Regional lipid profile of the aged C57BL/6N mouse brain (reversed-phase positive mode)

Lipids were extracted from ten brain regions of perfused 92-week-old male and female wild-type C57BL/6N mice and measured by reversed-phase chromatography with positive-mode mass spectrometry. Regions differ greatly in their share of white matter, which is rich in myelin lipids, and the brainstem regions (medulla, pons) contain the most.

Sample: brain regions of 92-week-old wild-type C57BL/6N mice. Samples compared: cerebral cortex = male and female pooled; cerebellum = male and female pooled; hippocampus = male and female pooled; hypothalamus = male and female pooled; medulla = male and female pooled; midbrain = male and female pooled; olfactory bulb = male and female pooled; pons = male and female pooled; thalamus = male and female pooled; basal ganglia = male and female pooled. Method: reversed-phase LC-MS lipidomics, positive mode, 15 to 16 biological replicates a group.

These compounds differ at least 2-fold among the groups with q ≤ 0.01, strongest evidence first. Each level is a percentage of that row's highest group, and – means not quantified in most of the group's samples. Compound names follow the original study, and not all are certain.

Name	cerebral cortex	cerebellum	hippocampus	hypothalamus	medulla	midbrain	olfactory bulb	pons	thalamus	basal ganglia
LPC 26:0	<1	28	<1	4	100	15	1	84	23	1
PC 26:1_20:4	2	27	2	12	100	29	<1	81	47	6
PC O-42:2 or PC P-42:1	<1	34	<1	5	100	23	2	67	29	3
PC 42:0	3	30	<1	12	100	27	8	68	33	8
PE O-40:5 or PE P-40:4	54	<1	53	100	39	57	39	37	34	61
PC 41:0	<1	57	1	11	100	40	<1	77	46	4
LPC 26:1	2	46	<1	9	100	24	2	83	46	6
PE O-32:0	97	21	100	61	1	42	48	1	19	85
PC 44:0	1	20	1	4	100	21	4	74	26	1
PC 44:1	3	29	1	11	100	29	4	72	34	7
PC 46:1	1	29	1	5	100	28	2	74	28	1
PC 43:0	1	36	1	9	100	39	6	82	53	4
PC O-35:7 or PC P-35:6	51	13	100	14	1	9	90	1	1	16
PC 46:2	1	27	1	5	100	19	1	77	22	1
PC O-38:1	2	37	1	14	100	24	3	72	29	8
DG 18:1_26:1	3	59	1	14	100	40	2	97	56	15
PC 37:7	44	25	51	21	<1	14	100	<1	<1	24
PC 46:4	2	15	2	4	100	20	2	60	32	2
HexCer 18:0;O2/26:1	2	28	2	2	100	10	2	77	28	2
PE O-38:0	5	35	2	17	100	17	5	71	29	8
CL 32:0_36:2	2	55	3	7	47	32	100	30	11	2
PC 46:7	12	56	2	66	100	67	20	90	94	28
PC 45:5	2	48	5	27	100	46	5	88	81	11
PE O-40:4	24	3	26	100	22	40	19	29	29	41
PE P-18:0_22:0 or PE O-18:1_22:0	3	42	3	15	100	25	3	72	38	15
PC 16:0_24:0	4	34	3	13	100	26	9	89	36	8
PC 44:2	5	28	3	13	100	32	4	76	37	8
PS 38:6	14	7	19	8	3	4	100	4	7	12
PS 24:0_18:1	7	68	4	29	100	53	4	86	59	13
PC 48:1	4	21	4	4	100	24	4	73	19	4
PE O-36:4 or PE P-36:3	66	33	100	49	4	33	64	5	24	41
HexCer 18:1;O2/26:0	17	47	7	23	100	48	4	89	62	21
PC 43:1	6	37	4	15	100	34	6	78	38	10
PC O-44:5 or PC P-44:4	4	71	5	14	96	48	5	100	57	19
PC 43:2	7	35	4	16	100	29	6	85	47	11
DG 20:0_20:4	11	55	14	18	100	25	4	70	36	27
Cer 18:2;O2/18:0	85	8	93	100	5	29	14	9	42	75
PC 18:1_24:1	8	33	5	14	100	27	5	81	41	12
SM 40:0;O2	8	23	5	14	100	18	9	76	28	11
HexCer d46:4	19	44	8	25	100	46	6	91	63	23
PE O-39:1 or PE P-39:0	7	33	6	17	100	19	13	73	28	12
PC 24:0_18:1	10	35	6	17	100	34	6	73	37	12
LPC 24:0	7	52	6	12	100	23	7	82	36	15
PC 24:0_20:4	8	38	7	17	100	38	7	64	46	13
PC 54:5	75	7	86	100	29	66	89	39	62	97
Sphingosine 20:1	56	28	23	45	52	76	7	69	100	29
PC 46:12	17	100	11	14	44	30	37	42	24	7
PC O-38:3 or PC P-38:2	15	46	9	25	100	33	7	81	65	25
PC O-36:2 or PC P-36:1	11	58	9	30	100	31	7	73	50	21
SM 18:0;O2/23:0	8	26	7	21	100	20	7	79	39	13
DG 17:0_20:4	21	73	18	23	100	28	7	76	46	32
SM 44:2;O2	18	29	7	22	100	35	10	81	61	14
LPC O-18:2	9	53	4	28	100	38	7	82	58	32
PC 16:0_22:0	11	40	7	24	100	36	24	90	51	17
LPC 23:0	5	55	6	16	100	24	6	66	44	19
DG 24:0_18:1	15	70	12	24	98	43	8	100	57	26
PS 18:0_20:1	9	46	12	18	100	25	8	76	38	18
HexCer 17:1;O3/24:0;O	13	54	9	26	100	43	10	82	52	17
PC 43:4	12	48	10	21	100	44	9	71	59	19
HexCer 18:0;O2/24:0	13	46	9	17	100	29	9	89	43	16
PC 23:0_18:1	15	51	11	23	100	42	9	86	52	19
HexCer 18:1;O2/26:1	20	41	11	24	100	42	10	87	62	23
PC 36:0	41	44	38	49	10	43	100	17	29	39
Cer 18:1;O2/24:0	18	60	10	22	100	47	10	86	61	29
LPC O-18:1	12	63	13	43	100	30	10	80	73	29
DG 18:1_24:1	21	78	17	31	100	42	10	95	65	34
Cer 20:1;O2/24:1	40	27	14	76	52	75	10	59	100	29
PE P-37:1 or PE O-37:2	15	66	12	25	100	34	10	72	50	25
PE P-18:1_24:1 or PE O-18:2_24:1	14	42	10	29	100	41	11	77	56	21
PE P-38:0 or PE O-38:1	18	43	13	28	100	33	10	71	46	26
DG 17:0_18:1	22	84	22	31	100	41	9	91	78	48
PI 40:6	20	26	11	19	43	35	100	38	31	11
PE 18:1_22:1	17	61	13	29	100	40	11	89	53	24
SM 42:1;O2	15	35	11	25	100	28	17	82	36	19
SHexCer 18:1;O2/26:1	28	52	17	38	100	58	11	97	77	28
PC 24:1_18:2	19	48	11	26	100	46	12	73	57	22
HexCer 18:1;O2/24:1	1	76	1	2	100	2	37	100	93	12
PE 44:11	34	77	22	47	100	80	44	86	64	11
PC 22:0_20:3	12	47	8	19	100	32	25	75	46	20
Cer 18:1;O2/24:3	63	34	25	85	62	70	6	68	100	76
PE 18:0_20:1	21	58	17	33	100	42	12	83	55	27
HexCer 41:2;O2	37	63	27	54	91	70	12	84	100	59
DG 18:1_20:1	20	81	20	28	100	36	12	89	57	36
HexCer 18:1;O2/23:0	25	64	18	33	100	49	12	87	70	35
PC 43:6	30	29	4	95	86	100	56	82	75	24
DG 18:1_22:1	27	84	25	32	100	40	11	91	68	42
PE P-40:1 or PE O-40:2	16	48	13	31	100	37	13	78	51	25
Cer 34:1;O2	51	46	83	81	13	37	100	15	38	61
DG 22:0_18:1	30	82	25	39	100	53	13	100	73	40
PC 21:0_18:1	14	45	17	35	100	17	12	82	55	32
SM 42:2;O2	22	44	13	44	100	43	25	80	59	34
PC 24:0_18:2	19	55	13	23	100	38	19	83	53	20
PE 46:12	35	100	23	26	90	62	38	77	44	13
PE 18:1_20:1	19	44	13	27	100	40	14	84	56	24
PC 45:7	19	23	5	89	62	100	42	82	88	31
PE P-18:1_22:1 or PE O-18:2_22:1	19	52	15	28	100	40	13	71	53	27
PC O-36:1 or PC P-36:0	23	50	16	47	100	36	13	78	50	35
CE 18:1	4	11	4	17	3	5	100	5	27	10
PE P-39:1 or PE O-39:2	17	62	13	28	100	37	14	75	50	27
SHexCer 18:1;O2/22:1;O	80	23	60	92	67	82	13	63	100	85
HexCer 18:0;O2/22:0	16	50	13	22	100	33	14	88	52	25
PS 38:2	20	68	17	38	100	47	13	93	61	36
HexCer 18:2;O2/23:0	65	35	43	77	74	74	14	71	100	70
PE P-39:2 or PE O-39:3	20	72	15	29	100	40	14	79	59	34
Cer 18:2;O2/24:0	14	100	19	60	100	57	32	95	69	23
HexCer 18:0;O2/20:0	19	36	18	30	100	24	14	82	45	31
LPE O-18:2	17	38	16	29	100	40	15	72	45	32
PC 39:2	22	49	18	37	100	50	15	93	80	35
HexCer 18:1;O2/25:0	25	56	17	31	100	55	15	90	67	28
DG 23:0_18:1	26	90	20	35	98	54	13	100	75	40
PE O-36:1	23	50	18	39	100	42	15	80	58	32
HexCer 19:1;O2/24:1	28	56	21	44	100	59	15	90	85	42
Sphinganine 20:0	68	61	25	49	34	62	10	41	100	24
HexCer 18:0;O2/18:0	19	45	20	32	100	28	16	97	47	36
PS 40:2	33	65	32	50	100	55	16	99	84	47
SHexCer 18:0;O2/24:0	17	55	16	31	88	38	8	100	60	19
Cer 18:2;O2/21:0	42	16	41	100	43	68	42	55	78	62
PC 16:1_20:4	30	18	41	22	16	19	100	16	22	29
SHexCer 18:1;O2/24:0	33	58	21	34	100	51	16	92	63	34
HexCer 18:0;O2/24:1	18	50	16	26	100	29	17	87	49	28
PC 24:1_20:4	21	53	16	41	100	56	16	89	74	36
DG 18:0_20:1	39	75	31	51	96	58	16	100	80	51
TG 18:0_22:6_22:6	30	100	20	30	69	64	36	81	41	16
HexCer 18:0;O2/23:0	21	53	19	32	100	37	17	77	61	30
PE P-18:1_20:1 or PE O-18:2_20:1	23	56	17	37	100	46	17	87	65	39
DG 18:1_18:1	20	75	21	31	100	41	17	89	73	41
DG 18:0_22:4	26	63	32	39	100	35	14	71	57	50
Cer 18:2;O2/20:0	64	22	59	100	22	49	17	26	47	61
PE 22:0_18:1	25	52	19	36	100	47	17	85	58	31
PC 20:1_20:1	29	59	19	44	100	58	17	91	76	40
SM 40:4;O3	59	11	45	48	35	45	11	51	90	100
DG 20:1_20:4	20	69	22	31	100	34	17	79	49	38
PC 22:0_20:4	18	53	19	35	100	48	17	86	62	30
TG 36:0	3	95	4	5	96	7	2	100	92	3
PE O-40:8	92	33	100	73	11	44	84	17	30	66
HexCer 18:1;O2/22:0	33	52	24	36	100	45	18	87	63	44
PC 41:7	51	100	18	55	91	70	66	84	83	53
Cer 18:1;O2/21:0	44	18	46	100	44	72	41	55	80	65
SM 18:1;O2/23:0	23	39	18	41	100	43	18	82	59	29
SM 43:2;O2	25	35	18	49	100	61	21	100	86	37
PE O-37:2 or PE P-37:1	20	51	18	38	100	34	39	82	56	36
Hex2Cer 18:1;O2/18:0	65	45	63	75	97	94	11	91	100	77
HexCer 18:2;O2/20:0	100	40	75	90	77	82	18	66	79	98
DG 16:0_20:3	20	60	19	31	100	32	20	80	50	32
LPC 20:0	19	57	23	33	100	35	38	86	62	35
PC 22:6_22:6	27	100	20	34	73	52	46	62	52	19
PE O-34:0	77	100	88	87	24	65	39	19	56	62
PC P-38:6 or PC O-38:7	18	5	15	11	9	9	100	6	15	24
PC 16:1_22:6	37	38	22	23	23	25	100	20	24	23
HexCer 18:1;O2/18:0	27	45	24	38	100	41	20	92	54	43
DG 34:2	21	100	17	12	63	39	71	63	40	29
PS 42:1	29	64	28	52	100	69	20	96	74	42
PC 22:0_18:2	31	71	20	43	100	54	28	87	72	38
SHexCer 18:1;O2/24:2	84	52	57	100	89	87	20	85	100	78
PE P-36:1 or PE O-36:2	27	67	20	46	100	48	21	84	70	36
PI 36:5	20	100	24	52	24	33	60	32	37	22
PS 39:6	59	37	63	39	20	26	100	20	45	47
PC 44:8	55	20	98	64	30	26	100	27	28	97
SHexCer 18:0;O2/24:1	21	66	14	34	100	37	17	94	62	27
CAR 20:1	31	64	26	57	100	54	21	96	90	45
LPC 22:1	26	58	21	42	100	48	24	98	76	37
HexCer 18:0;O3/21:1;O	25	72	22	44	100	59	21	86	68	34
PS 42:6	32	48	27	28	100	46	17	82	54	31
Cer 18:1;O2/22:0	32	56	24	37	100	49	16	95	62	46
SM 42:0;O2	24	42	22	56	100	53	30	83	76	45
PC 18:0_20:1	30	89	22	53	100	56	27	86	68	43
PC O-25:6 or PC P-25:5	54	22	100	49	5	20	65	4	29	88
PC 37:1	34	64	27	49	100	50	22	86	71	45
HexCer 18:2;O2/18:0	57	37	53	85	100	67	22	93	90	82
PC 40:4	4	28	25	12	5	3	100	4	3	2
DG 16:0_20:4	34	56	31	33	100	36	22	68	49	40
DG 18:0_20:3	31	73	32	43	100	44	22	87	72	50
DG 18:1_20:4	27	62	28	28	100	34	22	63	39	33
PC 22:1_18:2	32	66	23	43	100	48	33	90	67	40
PE P-18:0_24:5 or PE O-18:1_24:5	63	23	56	100	64	73	42	65	82	75
PC 41:2	25	56	23	45	100	57	23	93	83	39
PC 44:7	47	72	23	85	100	92	51	97	99	57
CAR 20:0	28	65	23	62	93	55	35	100	67	37
PC 35:5	27	14	37	27	33	30	100	37	37	38
PE 44:12	37	100	28	52	96	75	28	81	68	23
HexCer 18:1;O2/24:2	97	45	66	96	80	92	23	76	100	98
PC 42:7	40	100	23	51	99	60	58	90	68	46
PS 22:6_22:6	37	100	36	40	66	60	24	59	55	23
SHexCer 18:1;O2/24:1	38	63	31	48	100	60	24	88	77	47
SM 40:2;O2	25	39	24	39	100	37	38	69	55	40
SM 18:1;O2/22:0	31	55	24	55	100	50	48	83	59	39
SHexCer 18:1;O2/23:0	46	61	37	50	100	63	24	89	74	49
DG 16:0_18:2	29	94	24	29	100	41	39	80	76	39
Cholesterol	28	53	25	45	100	57	25	83	73	46
SM 18:2;O2/18:0	83	39	78	100	52	61	25	58	82	92
PE P-18:1_16:0 or PE O-18:2_16:0	27	56	25	46	100	49	37	86	66	43
PC O-36:3 or PC P-36:2	45	73	35	61	100	71	25	85	91	64
PI 38:6	49	54	25	38	87	75	100	80	59	26
CE 22:6	17	68	22	44	25	29	100	28	73	35
PC 14:0_14:0	26	70	27	54	100	42	70	78	67	37
PC 37:2	34	76	26	48	100	51	29	81	78	44
PC 41:5	73	31	55	100	47	74	26	50	81	80
PC 40:3	36	54	27	49	100	44	43	85	59	45
DG 18:1_22:4	24	76	26	38	100	37	21	78	56	44
PC 18:1_20:1	33	69	27	53	100	57	36	94	74	46
DG 18:0_22:6	39	74	27	41	100	62	50	70	57	35
SHexCer 18:1;O2/25:1	38	56	36	63	99	81	27	93	100	54
Cer 18:0;O2/23:0	26	19	32	100	77	84	9	89	59	29
PC 36:5	27	100	45	48	32	37	68	32	49	35
HexCer d41:2	43	63	38	54	92	62	23	86	100	71
Cer 18:1;O2/18:0	76	55	100	94	28	60	40	34	67	86
HexCer 18:0;O2/22:1	25	49	26	27	100	26	27	78	50	43
TG 16:0_16:0_20:4	80	26	63	81	32	46	100	28	42	75
SHexCer 18:1;O2/22:0	53	70	40	52	100	58	23	95	78	59
SHexCer 18:1;O2/24:1;O	43	60	36	69	85	81	29	85	100	54
SHexCer d36:2	29	35	20	21	11	17	100	14	17	19
PC 37:3	50	67	20	36	100	53	34	79	78	47
PC 52:4	60	30	68	74	34	67	100	39	67	83
PC 14:0_16:1	38	34	30	33	45	33	100	48	40	37
PC 42:6	36	70	31	53	65	53	100	64	58	43
LPC 20:2	11	100	6	9	39	26	32	38	20	4
PC 60:7	43	71	36	75	100	82	28	99	94	69
DG 16:0_18:1	33	83	31	50	95	63	31	100	87	59
PC 32:2	44	35	31	33	37	35	100	34	40	37
PC 60:6	40	68	37	59	100	69	31	93	87	55
PC 42:4	29	69	23	89	87	60	100	79	73	57
SM 34:0;O2	36	100	35	57	95	57	81	58	56	32
PC 18:0_18:0	49	100	32	78	74	69	94	74	75	51
DG 16:0_22:4	34	73	35	45	100	38	31	84	59	54
PE 42:7	51	98	32	71	100	93	65	96	80	49
PC O-38:0	36	56	32	87	100	82	38	92	94	43
PC 43:5	33	47	35	81	87	75	37	90	100	61
SM 38:0;O2	41	66	42	93	100	72	33	87	93	41
PS 18:1_18:1	42	96	33	82	100	74	53	96	72	43
PE 21:1	36	59	28	58	100	51	24	99	83	58
PC 46:10	34	49	33	42	49	32	100	47	36	51
DG 18:1_18:2	36	100	31	34	83	48	49	72	68	42
PE P-18:1_20:3 or PE O-18:2_20:3	51	56	38	55	100	65	34	96	78	61
PS 41:1	28	64	30	51	92	61	27	100	69	37
LPC 24:1	14	76	15	30	100	47	15	92	67	34
HexCer 18:2;O2/24:1	46	69	37	66	92	78	34	87	100	71
PC 41:6	53	94	35	78	94	92	92	100	88	55
PC O-34:0	83	80	64	100	65	86	35	73	83	67
PS 44:12	53	100	49	52	82	75	35	69	65	35
HexCer 18:1;O2/20:0	56	66	46	57	100	60	30	89	63	61
PC 58:6	53	67	48	73	100	76	35	94	96	75
PE P-18:1_20:2 or PE O-18:2_20:2	64	90	46	95	100	73	36	89	81	77
PE O-35:2 or PE P-35:1	38	56	36	45	91	48	100	80	66	54
PC P-36:5 or PC O-36:6	33	35	51	42	18	30	100	18	37	34
PE 16:1_22:6	74	50	53	44	36	48	100	39	41	53
PE 17:0_18:1	51	72	39	57	98	70	36	100	88	52
DG 18:0_20:4	45	72	54	60	100	57	28	79	69	62
PE O-37:1 or PE P-37:0	55	56	47	69	99	79	37	100	100	63
PS 18:0_22:4	62	38	59	100	65	69	60	67	71	72
DG 18:0_18:1	58	84	58	69	96	77	29	100	95	78
LPE O-18:1 or LPE P-18:0	42	79	36	71	100	58	30	84	76	48
PC 16:0_22:4	83	38	72	100	63	60	87	57	72	85
PC 16:0_18:3	71	66	57	65	40	53	100	39	66	55
CAR 12:0	40	49	51	40	94	23	31	54	73	100
SM 36:3;O2	59	68	57	100	71	91	26	83	85	75
PI 38:4	40	60	38	71	61	52	100	60	56	44
PE 18:0_22:4	77	40	66	100	71	74	63	69	79	89
TG 58:4	8	47	52	100	39	28	49	17	7	20
PC 18:0_20:4	75	55	96	84	41	64	100	43	63	92
SM 20:1;O2/18:0	67	72	56	100	74	86	41	79	98	55
Cer 40:1;O2	67	32	68	100	31	63	91	38	52	66
PE P-36:3 or PE O-36:4	57	100	48	89	74	58	38	55	67	66
PE 18:0_24:4	75	42	96	95	90	60	77	90	76	100
PS 42:10	100	61	95	84	46	69	64	38	69	65
SHexCer 18:1;O2/24:0;O	48	62	41	64	95	78	34	92	100	56
PC 58:10	65	32	68	67	45	71	100	49	63	85
HexCer 18:2;O2/22:0	42	60	39	49	100	56	30	95	88	68
PC 22:0_18:1	26	56	19	45	100	26	15	85	34	24
PC 44:6	32	97	14	83	88	71	100	87	93	54
LPE O-16:1 or LPE P-16:0	32	47	31	44	100	37	66	71	48	43
PI 40:4	57	56	45	93	83	81	100	77	77	54
HexCer 18:1;O2/26:5	90	52	75	100	59	73	34	64	77	95
LPC 20:1	19	94	16	34	97	42	21	100	55	27
PC 32:0	77	57	85	59	32	48	100	34	49	69
PI-Cer d40:0;O	24	56	33	48	91	51	22	100	97	45
DG 18:0_18:2	47	97	43	50	86	59	31	83	100	75
PC O-36:0	51	49	40	100	90	64	66	77	64	57
HexCer d43:3	37	46	36	63	74	84	38	57	100	57
PC 56:4	20	51	28	46	100	54	76	83	95	57
DG 16:0_22:6	23	100	32	20	98	31	54	57	40	27
Cer 41:1;O2	58	36	65	100	61	77	46	68	69	57
CE 20:5	15	14	16	14	13	14	100	12	35	16
PC O-32:0	98	48	100	100	59	79	82	56	74	98
PC 58:12	48	100	47	46	73	67	90	71	69	51
PC 41:3	60	53	95	66	25	51	100	22	56	68
PS 36:3	50	100	39	52	69	50	55	56	48	38
PE 36:5	42	78	65	79	67	68	100	63	78	47
PG 16:0_16:0	78	35	48	64	97	100	58	86	62	51
TG 18:0_18:0_20:4	44	100	62	73	41	42	66	36	39	66
LPE 22:1	6	28	7	10	100	16	4	73	27	14
PC 38:4	76	39	78	99	50	61	100	48	59	75
Cer 18:0;O2/24:1	44	32	39	100	51	73	49	65	73	48
PI 40:8	100	56	96	97	43	76	74	46	71	61
SHexCer 18:1;O2/20:0;O	76	62	76	95	91	86	39	95	100	92
CAR 16:1	57	42	58	49	68	33	37	51	85	100
CE 18:4	17	31	24	33	83	18	10	100	22	19
SM 18:2;O2/20:0	36	50	65	100	59	56	19	59	72	39
PE 40:3	56	44	60	100	74	75	58	82	82	73
CAR 22:4	46	45	11	62	79	73	21	56	100	69
CAR 18:1	69	65	60	66	99	57	42	83	100	96
CAR 14:0	64	43	60	56	59	45	41	52	68	100
PS 42:2	43	56	39	72	100	84	26	96	77	56
Cer 18:0;O2/22:0	42	36	33	100	61	67	54	62	75	48
Cer 18:0;O2/18:0	76	58	96	100	41	65	42	45	60	65
TG 16:0_18:2_18:3	31	16	47	100	25	38	73	20	16	52
PE P-36:2 or PE O-36:3	53	68	41	81	96	71	32	100	87	67
Cer 37:1;O2	70	41	75	100	42	65	47	49	67	75
PC P-34:2 or PC O-34:3	44	44	41	47	72	45	100	60	60	60
PE O-36:0	40	45	32	62	100	46	35	63	50	44
TG 18:1_22:6_22:6	22	100	18	39	51	62	58	62	42	27
CE 20:4	49	63	50	76	35	67	100	72	96	53
TG 18:0_20:4_20:4	41	55	34	100	49	90	71	89	60	36
PC O-40:4 or PC P-40:3	22	71	15	62	89	36	11	33	100	27
PE 46:10	52	51	60	69	97	86	100	89	76	47
TG 16:0_18:0_20:4	82	61	81	88	45	56	100	47	53	92
LPC 22:0	18	79	22	25	100	35	17	73	66	34
PE O-39:5 or PE P-39:4	50	51	48	48	58	35	100	42	53	85
PC 20:4_20:4	69	100	57	49	47	49	84	46	49	51
PI 38:3	60	37	69	100	56	85	89	75	76	49
PE P-36:4 or PE O-36:5	63	75	55	60	70	39	61	54	72	100
PE 23:1	45	79	44	86	83	87	11	100	91	72
PE P-16:0_24:4 or PE O-16:1_24:4	66	49	71	90	100	70	75	99	87	88
PC 18:2_20:4	80	62	100	51	42	56	91	42	57	68
PC 38:1	56	100	46	70	44	74	62	44	55	55
PC O-40:5 or PC P-40:4	51	41	49	100	59	49	37	53	75	65
SHexCer 18:1;O2/16:0	54	54	62	88	100	58	22	83	63	73
PE O-42:10	85	88	83	76	31	76	100	33	61	62
TG 56:4	30	100	55	60	22	23	55	15	21	50
PE P-20:0_20:4 or PE O-20:1_20:4	58	61	45	85	77	65	100	65	82	72
TG 18:1_18:2_22:0	18	49	55	72	100	36	23	65	49	30
SM 18:1;O2/16:0	42	100	61	69	79	45	65	63	56	59
SM 39:1;O2	60	25	79	100	27	62	57	42	55	85
LPC O-18:0	49	78	46	100	78	49	28	77	76	54
PS 42:5	5	3	31	86	55	3	5	100	89	6
HexCer 18:1;O2/24:0	37	70	25	39	93	54	18	100	63	34
PC 33:1	10	44	27	58	98	56	26	100	72	50
LPC 22:6	32	100	27	21	31	33	71	35	35	26
PS 44:9	36	28	49	100	34	32	59	27	30	43
PE 16:0_22:5	66	49	64	63	69	57	100	64	74	57
LPE 20:0	15	48	24	28	100	26	10	72	37	22
PC 15:0_18:2	72	79	38	45	75	59	100	69	71	61
PE 18:1_20:3	70	27	68	100	100	51	64	91	73	74
TG 18:1_18:1_22:0	32	66	69	66	100	61	34	69	62	62
DG 18:2_18:2	27	76	28	12	47	80	54	100	36	6
Cer 18:2;O2/24:1	72	42	48	100	30	63	58	34	74	57
SM 34:1;O3	59	88	45	77	86	75	100	75	86	59
TG 16:0_18:2_20:4	50	33	79	100	48	51	93	24	26	54
TG 18:1_18:1_24:0	33	87	44	69	100	70	25	70	77	52
Cer 20:1;O2/18:0	100	69	76	99	68	96	49	69	100	67
PC 37:0	100	67	83	90	81	78	47	75	76	94
TG 18:0_18:1_18:1	42	72	78	100	92	56	41	63	59	69
TG 18:1_18:2_22:6	54	40	41	100	36	82	70	69	49	60
PI 36:2	73	72	26	68	93	92	37	93	100	40
SM 15:0;O2/21:0	47	70	65	100	65	72	56	72	56	53
PC 56:7	100	47	83	69	62	81	74	77	83	80
TG 52:5	44	30	44	100	28	48	62	24	25	60
TG 18:0_18:1_20:3	25	58	62	100	73	39	90	28	24	54
TG 18:1_18:1_22:4	10	100	33	100	41	69	49	28	34	32
TG 16:0_18:1_22:5	35	61	67	92	100	74	72	53	51	64
CL 34:1_36:2	32	55	37	72	49	66	100	30	29	29
TG 16:0_18:2_22:6	69	71	60	100	81	59	80	45	42	74
TG 16:0_18:1_20:4	66	47	73	100	64	70	81	55	59	80
LPE 20:2	9	48	12	13	100	22	7	70	34	18
SM 18:2;O2/16:0	54	90	65	99	98	48	84	58	100	74
CAR 18:2	89	58	57	42	85	42	57	59	76	100
LPE 20:1	19	45	18	28	100	36	12	81	43	27
LPC 16:1	67	46	54	60	79	68	100	72	79	55
PC O-30:7 or PC P-30:6	100	53	89	46	28	87	54	32	42	66
TG 14:0_16:1_20:4	89	60	70	74	47	50	100	43	75	84
SHexCer 18:1;O2/23:1	63	100	56	71	62	66	61	20	99	82
PE O-22:4 or PE P-22:3	23	45	19	27	100	40	12	88	46	30
PE 38:7	100	53	77	57	58	59	93	50	60	63
TG 16:0_18:2_20:5	57	97	65	100	98	85	95	64	47	93
PC 44:9	78	89	53	74	76	45	100	67	29	77
PC P-40:7 or PC O-40:8	64	30	47	73	38	66	48	48	68	100
TG 16:0_18:1_22:4	46	72	77	100	52	69	88	49	44	82
PC O-39:2 or PC P-39:1	49	91	47	47	65	91	34	100	69	50
TG 15:0_18:2_18:2	25	49	14	84	80	24	23	93	100	65
TG 16:0_18:0_20:0	100	64	82	59	50	83	91	45	71	97
PC 37:4	85	76	100	93	58	55	94	45	56	78
LPC 20:4	61	41	87	62	36	51	100	38	46	53
PC 58:11	87	79	66	62	28	100	76	32	32	40
SM 33:1;O2	62	94	85	100	70	54	98	42	62	59
TG 18:1_18:2_18:2	54	74	30	33	51	27	100	38	47	40
PC 40:7	98	100	45	80	91	84	96	77	93	73
PC 14:0_20:4	62	43	64	53	43	45	100	44	57	52
TG 50:3	53	36	49	48	32	27	100	31	49	49
HexCer 19:2;O2/24:0	69	57	100	54	47	63	98	42	59	56
CE 18:2	83	67	100	51	41	50	75	38	77	74
TG 17:0_18:1_18:1	39	72	100	71	69	37	57	41	45	70
TG 16:0_18:2_18:2	58	100	53	58	86	49	99	64	62	54
LPC 20:3/0:0	72	100	50	66	57	48	69	49	44	39
LPE 17:0	60	40	78	59	55	46	100	62	49	62
SM 41:2;O2	70	51	58	100	70	75	47	65	80	64

Phosphatidylcholines and lysophosphatidylcholines with very long saturated chains (LPC 26:0, PC 42:0, PC 44:0) and HexCer 18:0;O2/26:1 peak in the medulla, with the pons next and the cortex, hippocampus and olfactory bulb near the bottom. This pattern fits myelin, which is enriched in very-long-chain lipids, so many differences reflect white-matter content more than neuronal chemistry. Polyunsaturated species such as PS 38:6 and PC 16:1_22:6 are instead highest in the olfactory bulb.